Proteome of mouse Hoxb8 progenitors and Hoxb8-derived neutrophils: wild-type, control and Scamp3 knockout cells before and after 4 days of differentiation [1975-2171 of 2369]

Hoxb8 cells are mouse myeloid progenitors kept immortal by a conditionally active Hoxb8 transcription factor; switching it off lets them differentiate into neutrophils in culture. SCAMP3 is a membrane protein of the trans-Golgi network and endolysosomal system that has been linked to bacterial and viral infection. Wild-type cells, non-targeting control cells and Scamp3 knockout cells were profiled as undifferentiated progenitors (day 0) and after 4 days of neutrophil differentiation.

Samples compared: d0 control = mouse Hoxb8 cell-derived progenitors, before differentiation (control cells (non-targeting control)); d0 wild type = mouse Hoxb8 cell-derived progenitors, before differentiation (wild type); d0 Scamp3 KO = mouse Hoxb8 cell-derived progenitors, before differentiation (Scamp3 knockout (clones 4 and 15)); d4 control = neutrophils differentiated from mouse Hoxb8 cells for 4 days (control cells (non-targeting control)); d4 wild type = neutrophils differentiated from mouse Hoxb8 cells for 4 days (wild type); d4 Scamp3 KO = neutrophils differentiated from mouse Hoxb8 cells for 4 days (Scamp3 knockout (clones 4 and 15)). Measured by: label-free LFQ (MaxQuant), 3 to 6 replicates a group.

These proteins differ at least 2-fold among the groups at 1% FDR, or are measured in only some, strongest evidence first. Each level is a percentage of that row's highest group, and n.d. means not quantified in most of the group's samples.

Symbol	Name	d0 control	d0 wild type	d0 Scamp3 KO	d4 control	d4 wild type	d4 Scamp3 KO
Csrp1	Cysteine and glycine-rich protein 1	100	70	69	86	71	49
Runx2	Runt-related transcription factor 2	100	58	64	37	43	39
Uggt1	UDP-glucose:glycoprotein glucosyltransferase 1	68	53	37	100	79	53
Maoa	Amine oxidase [flavin-containing] A	n.d.	n.d.	41	n.d.	n.d.	100
Psmb10	Proteasome subunit beta type-10	100	87	93	49	56	37
Eif4h	Eukaryotic translation initiation factor 4H	89	89	100	72	82	47
Tex2	Testis-expressed protein 2	38	35	40	n.d.	61	100
Smap	Small acidic protein	100	93	76	36	61	36
Cenpv	Centromere protein V	100	82	93	58	47	62
Mtpn	Myotrophin	48	56	52	77	100	65
Pecr	Peroxisomal trans-2-enoyl-CoA reductase	34	n.d.	44	n.d.	n.d.	100
Vrk2	Serine/threonine-protein kinase VRK2	54	44	58	76	67	100
Prtn3	Myeloblastin	45	44	41	57	100	32
Pycard	Apoptosis-associated speck-like protein containing a CARD	48	46	50	91	100	77
Dhcr7	7-dehydrocholesterol reductase	100	74	66	58	27	84
Kif22	Kinesin-like protein KIF22	81	89	100	n.d.	n.d.	40
Pitpna	Phosphatidylinositol transfer protein alpha isoform	48	57	48	85	100	80
Nol10	Nucleolar protein 10	100	68	79	n.d.	n.d.	47
Brk1	Protein BRICK1	49	53	52	100	87	78
Rel	Proto-oncogene c-Rel	37	34	36	90	100	98
Pex16	Peroxisomal membrane protein PEX16	49	49	68	n.d.	74	100
Cox6c	Cytochrome c oxidase subunit 6C	54	44	56	70	41	100
Bcap29	B-cell receptor-associated protein 29	100	75	74	75	42	59
Pram1	PML-RARA-regulated adapter molecule 1	n.d.	n.d.	n.d.	100	63	65
Gins2	DNA replication complex GINS protein PSF2	100	77	77	n.d.	51	38
Pafah2	Platelet-activating factor acetylhydrolase 2, cytoplasmic	57	100	59	38	64	42
Exosc2	Exosome complex component RRP4	76	80	100	35	76	51
Wdr37	WD repeat-containing protein 37	n.d.	44	47	n.d.	100	87
Bst2	Bone marrow stromal antigen 2	60	88	100	n.d.	n.d.	44
Rbmxl1	RNA binding motif protein, X-linked-like-1	89	83	100	60	75	49
Bin1	Myc box-dependent-interacting protein 1	44	100	46	n.d.	32	n.d.
Abcd1	ATP-binding cassette sub-family D member 1	45	51	51	63	64	100
Mtco2	Cytochrome c oxidase subunit 2	54	43	53	63	46	100
Scly	Selenocysteine lyase	100	68	60	47	47	41
Cdc34	Ubiquitin-conjugating enzyme E2 R1	85	70	100	53	38	56
Slc39a11	Zinc transporter ZIP11	32	30	30	52	n.d.	100
Stam	Signal transducing adapter molecule 1	46	62	62	78	100	87
Pex3	Peroxisomal biogenesis factor 3	42	48	39	n.d.	42	100
Acsl4	Long-chain-fatty-acid--CoA ligase 4	80	86	100	66	35	96
Cab39	Calcium-binding protein 39	65	53	48	78	100	58
Lrpprc	Leucine-rich PPR motif-containing protein, mitochondrial	100	94	81	62	46	66
Prkdc	DNA-dependent protein kinase catalytic subunit	52	64	43	n.d.	n.d.	100
Wasf2	Actin-binding protein WASF2	55	56	49	87	100	68
Dlg1	Disks large homolog 1	100	69	88	43	75	54
Rgs10	Regulator of G-protein signaling 10	n.d.	34	38	n.d.	n.d.	100
Phpt1	14 kDa phosphohistidine phosphatase	89	100	86	77	93	49
Ndufs2	NADH dehydrogenase [ubiquinone] iron-sulfur protein 2, mitochondrial	100	70	78	67	36	80
Brox	BRO1 domain-containing protein BROX	64	42	45	100	66	57
Lsm4	U6 snRNA-associated Sm-like protein LSm4	88	96	100	67	88	49
Pin4	Peptidyl-prolyl cis-trans isomerase NIMA-interacting 4	100	86	64	49	60	42
Vps29	Vacuolar protein sorting-associated protein 29	48	68	65	91	100	89
Ndufs7	NADH dehydrogenase [ubiquinone] iron-sulfur protein 7, mitochondrial	85	69	79	65	39	100
Ylpm1	YLP motif-containing protein 1	100	67	68	49	46	46
Ctcf	Transcriptional repressor CTCF	100	74	74	55	44	40
Plekha2	Pleckstrin homology domain-containing family A member 2	50	56	43	85	74	100
Rsf1	Remodeling and spacing factor 1	100	93	95	61	n.d.	47
Parn	Poly(A)-specific ribonuclease PARN	78	100	100	n.d.	n.d.	23
Arl6ip1	ADP-ribosylation factor-like protein 6-interacting protein 1	100	81	95	56	39	49
Ppih	Peptidyl-prolyl cis-trans isomerase H	93	100	84	51	71	44
Ormdl2	ORM1-like protein 2	70	39	45	100	60	77
Spi1	Transcription factor PU.1	43	45	33	100	92	71
Mt-Cyb	Cytochrome b	35	63	41	n.d.	n.d.	100
Lpcat3	Lysophospholipid acyltransferase 5	53	59	44	n.d.	n.d.	100
Tbrg4	FAST kinase domain-containing protein 4	58	59	66	65	47	100
Nfatc1	Nuclear factor of activated T-cells, cytoplasmic 1	n.d.	33	n.d.	n.d.	n.d.	100
Slc1a5	Neutral amino acid transporter B(0)	76	90	100	51	39	52
Sdha	Succinate dehydrogenase [ubiquinone] flavoprotein subunit, mitochondrial	100	97	96	70	41	74
Ccdc167	Coiled-coil domain-containing protein 167	98	44	66	100	n.d.	67
Habp2	Factor VII-activating protease	47	49	27	92	100	86
Stat2	Signal transducer and activator of transcription 2	42	49	44	n.d.	65	100
Usp16	Ubiquitin carboxyl-terminal hydrolase 16	34	n.d.	n.d.	n.d.	100	n.d.
Dad1	Dolichyl-diphosphooligosaccharide--protein glycosyltransferase subunit DAD1	45	51	44	87	60	100
Srsf3	Serine/arginine-rich splicing factor 3	90	93	100	79	67	43
Atp5f1c	ATP synthase F(1) complex subunit gamma, mitochondrial	52	50	53	85	61	100
Rbm38/Rbm24	RNA-binding protein 38	86	100	79	n.d.	62	40
Rhot2	Mitochondrial Rho GTPase 2	68	58	47	100	n.d.	78
Ncoa3	Nuclear receptor coactivator 3	43	70	51	63	90	100
Rbm19	Probable RNA-binding protein 19	100	63	65	n.d.	n.d.	41
Eny2	Transcription and mRNA export factor ENY2	71	89	100	41	57	39
Sting1	Stimulator of interferon genes protein	64	57	47	100	47	91
Dpm1	Dolichol-phosphate mannosyltransferase subunit 1	47	54	52	100	45	93
Ncor1	Nuclear receptor corepressor 1	100	100	94	48	55	50
Cpsf4	Cleavage and polyadenylation specificity factor subunit 4	97	100	67	42	n.d.	38
Micall2	MICAL-like protein 2	73	100	88	n.d.	44	46
Nhlrc2	NHL repeat-containing protein 2	42	51	50	78	100	78
Mcl1	Induced myeloid leukemia cell differentiation protein Mcl-1 homolog	40	40	37	71	100	71
Nfu1	NFU1 iron-sulfur cluster scaffold homolog, mitochondrial	90	90	88	47	100	72
Gltp	Glycolipid transfer protein	44	62	43	65	100	60
Wtap	Pre-mRNA-splicing regulator WTAP	100	86	88	70	47	54
Adi1	Acireductone dioxygenase	100	65	65	n.d.	n.d.	n.d.
Fam107b	Protein FAM107B	74	100	81	70	91	47
Gfus	GDP-L-fucose synthase	50	70	61	78	100	82
Capza1	F-actin-capping protein subunit alpha-1	52	53	48	88	100	77
Cox4i1	Cytochrome c oxidase subunit 4 isoform 1, mitochondrial	64	50	56	70	45	100
Lxn	Latexin	61	61	46	100	77	86
Rbm22	Pre-mRNA-splicing factor RBM22	100	64	86	64	49	39
Ube2k	Ubiquitin-conjugating enzyme E2 K	69	98	58	50	100	46
Vps4a	Vacuolar protein sorting-associated protein 4A	54	53	46	62	97	100
Birc6	Dual E2 ubiquitin-conjugating enzyme/E3 ubiquitin-protein ligase BIRC6	100	99	84	98	50	83
Armc10	Armadillo repeat-containing protein 10	69	79	100	43	60	52
Rnaseh2c	Ribonuclease H2 subunit C	100	94	90	48	97	48
Blvra	Biliverdin reductase A	49	58	60	72	100	93
Anapc4	Anaphase-promoting complex subunit 4	91	100	89	43	54	62
Atad2b	ATPase family, AAA domain containing 2B	84	53	47	100	73	72
Ccdc51	Mitochondrial potassium channel	49	46	60	73	68	100
Metap2	Methionine aminopeptidase 2	97	100	75	54	59	41
Ttc27	Tetratricopeptide repeat protein 27	100	78	70	n.d.	n.d.	39
Dhrs7b	Dehydrogenase/reductase SDR family member 7B	54	49	57	60	47	100
Tbcd	Tubulin-specific chaperone D	80	100	83	48	55	57
Tpst2	Protein-tyrosine sulfotransferase 2	46	65	39	100	73	88
Hspa14	Heat shock 70 kDa protein 14	87	91	100	58	45	79
Arhgap18	Rho GTPase-activating protein 18	78	100	76	47	54	58
Slc3a2	Amino acid transporter heavy chain SLC3A2	77	100	100	80	48	90
Ndufaf4	NADH dehydrogenase [ubiquinone] 1 alpha subcomplex assembly factor 4	86	89	83	60	48	100
Krit1	Krev interaction trapped protein 1	54	63	50	93	84	100
Vat1	Synaptic vesicle membrane protein VAT-1 homolog	88	100	71	69	89	49
Ebp	3-beta-hydroxysteroid-Delta(8),Delta(7)-isomerase	50	52	47	72	58	100
Mcrip1	Mapk-regulated corepressor-interacting protein 1	78	64	100	n.d.	59	43
Chd8	Chromodomain-helicase-DNA-binding protein 8	96	70	100	64	42	61
Mfn2	Mitofusin-2	n.d.	n.d.	44	96	59	100
Rpl21	Large ribosomal subunit protein eL21	87	100	89	56	45	53
Antxr2	Anthrax toxin receptor 2	n.d.	n.d.	n.d.	65	64	100
Gnpat	Dihydroxyacetone phosphate acyltransferase	44	42	41	n.d.	82	100
Zmynd8	Zinc finger, MYND-type containing 8	100	92	93	50	52	77
Zc3h18	Zinc finger CCCH domain-containing protein 18	99	100	96	69	78	48
Tbcel	Tubulin-specific chaperone cofactor E-like protein	55	49	50	90	100	84
Scyl3	Protein-associating with the carboxyl-terminal domain of ezrin	84	47	54	100	n.d.	60
Itpr2	Inositol 1,4,5-trisphosphate-gated calcium channel ITPR2	42	n.d.	n.d.	79	60	100
Rprd1a	Regulation of nuclear pre-mRNA domain-containing protein 1A	100	54	82	41	61	n.d.
Apeh	Acylamino-acid-releasing enzyme	47	58	52	74	100	66
Vps13a	Intermembrane lipid transfer protein VPS13A	66	90	100	42	52	49
Acsf2	Medium-chain acyl-CoA ligase ACSF2, mitochondrial	44	70	100	n.d.	n.d.	n.d.
Nanp	N-acylneuraminate-9-phosphatase	61	100	75	59	40	34
Aldh18a1	Delta-1-pyrroline-5-carboxylate synthase	78	95	100	60	47	77
Bnip1	Vesicle transport protein SEC20	100	41	54	n.d.	n.d.	n.d.
Abcd3	ATP-binding cassette sub-family D member 3	64	82	73	48	63	100
Zyg11b	Protein zyg-11 homolog B	45	47	54	87	82	100
Amdhd2	N-acetylglucosamine-6-phosphate deacetylase	58	62	38	63	100	76
Zc3hc1	Zinc finger C3HC-type protein 1	100	88	85	54	54	49
Abhd5	1-acylglycerol-3-phosphate O-acyltransferase ABHD5	n.d.	n.d.	n.d.	100	46	57
Ero1b	ERO1-like protein beta	33	43	71	84	54	100
Mrpl17	Large ribosomal subunit protein bL17m	98	100	97	69	42	63
Spast	Spastin	100	69	68	48	50	42
Qrich1	Transcriptional regulator QRICH1	81	100	93	49	59	67
Vps37a	Vacuolar protein sorting-associated protein 37A	47	n.d.	52	83	73	100
Ankrd13a	Ankyrin repeat domain-containing protein 13A	50	69	62	86	100	77
Wdr5	WD repeat-containing protein 5	72	100	88	69	56	49
Fcgr4	Low affinity immunoglobulin gamma Fc region receptor III-A	n.d.	n.d.	n.d.	100	47	87
Lsm7	U6 snRNA-associated Sm-like protein LSm7	62	88	100	45	59	33
Kgd4	Alpha-ketoglutarate dehydrogenase component 4	97	92	100	64	59	48
Rbm6	RNA binding motif protein 6	100	83	95	33	69	43
Suclg2	Succinate--CoA ligase [GDP-forming] subunit beta, mitochondrial	100	91	95	71	49	82
Hspa2	Heat shock-related 70 kDa protein 2	84	100	33	49	70	43
Cnpy3	Protein canopy homolog 3	100	85	82	50	57	43
Golga5	Golgin subfamily A member 5	100	51	65	43	42	39
Trappc2l	Trafficking protein particle complex subunit 2-like protein	n.d.	n.d.	38	100	71	84
Eral1	GTPase Era, mitochondrial	100	89	81	46	n.d.	39
Ap2m1	AP-2 complex subunit mu	50	56	50	85	100	69
Calm3/Calm2/Calm1	Calmodulin-3	53	47	56	90	100	75
Pelp1	Proline-, glutamic acid- and leucine-rich protein 1	94	100	97	62	42	59
Limd2	LIM domain-containing protein 2	58	49	47	76	100	60
Bcl2l11	Bcl-2-like protein 11	49	36	43	84	100	97
Lmf2	Lipase maturation factor 2	45	70	57	63	72	100
Lsm6	U6 snRNA-associated Sm-like protein LSm6	73	100	75	61	74	47
Elmo2	Engulfment and cell motility protein 2	40	52	52	79	100	85
Gnl2	Nucleolar GTP-binding protein 2	98	82	100	n.d.	49	43
Gng12	Guanine nucleotide-binding protein G(I)/G(S)/G(O) subunit gamma-12	49	61	48	93	100	68
Prc1	Protein regulator of cytokinesis 1	80	94	100	47	n.d.	56
Adprs	ADP-ribosylhydrolase ARH3	100	97	98	61	42	48
Phip	PH-interacting protein	49	59	54	74	71	100
Gatm	Glycine amidinotransferase, mitochondrial	n.d.	44	n.d.	n.d.	100	n.d.
Sdhb	Succinate dehydrogenase [ubiquinone] iron-sulfur subunit, mitochondrial	100	63	97	62	42	64
Purb	Transcriptional regulator protein Pur-beta	47	65	51	79	100	54
Iah1	Isoamyl acetate-hydrolyzing esterase 1 homolog	59	47	52	100	100	67
Mtmr6	Phosphatidylinositol-3,5-bisphosphate 3-phosphatase MTMR6	44	53	44	75	100	97
Tm9sf1	Transmembrane 9 superfamily member 1	37	40	52	85	58	100
Dctn4	Dynactin subunit 4	43	43	45	100	72	46
Sympk	Symplekin	100	78	83	76	50	73
Lage3	EKC/KEOPS complex subunit Lage3	72	76	100	n.d.	48	n.d.
Txn2	Thioredoxin, mitochondrial	96	100	95	50	64	50
Hmgn5	High mobility group nucleosome-binding domain-containing protein 5	87	100	93	49	98	51
Ndc80	Kinetochore protein NDC80 homolog	96	79	100	n.d.	n.d.	34
Vps18	Vacuolar protein sorting-associated protein 18 homolog	47	53	49	81	73	100
Tbc1d17	TBC1 domain family member 17	56	45	56	100	62	77
Mphosph6	M-phase phosphoprotein 6	69	94	100	61	47	43
Hint3	Adenosine 5'-monophosphoramidase HINT3	36	n.d.	n.d.	n.d.	71	100
Thoc6	THO complex subunit 6 homolog	97	100	82	76	44	51
Bag5	BAG family molecular chaperone regulator 5	100	80	78	73	49	42
Urb1	Nucleolar pre-ribosomal-associated protein 1	75	100	99	77	n.d.	37
Atp5mk	ATP synthase F(0) complex subunit k, mitochondrial	55	56	45	n.d.	n.d.	100
Cd48	CD48 antigen	100	97	47	84	38	40
Mrpl44	Large ribosomal subunit protein mL44	100	89	79	65	49	77
Mrpl38	Large ribosomal subunit protein mL38	100	86	92	50	47	72
Ndufs8	NADH dehydrogenase [ubiquinone] iron-sulfur protein 8, mitochondrial	100	78	99	63	41	77
Mfsd10	Major facilitator superfamily domain-containing protein 10	48	85	64	99	100	95
Tbc1d10b	TBC1 domain family member 10B	n.d.	n.d.	44	100	76	63
Rpl35a	Large ribosomal subunit protein eL33	82	100	80	49	42	64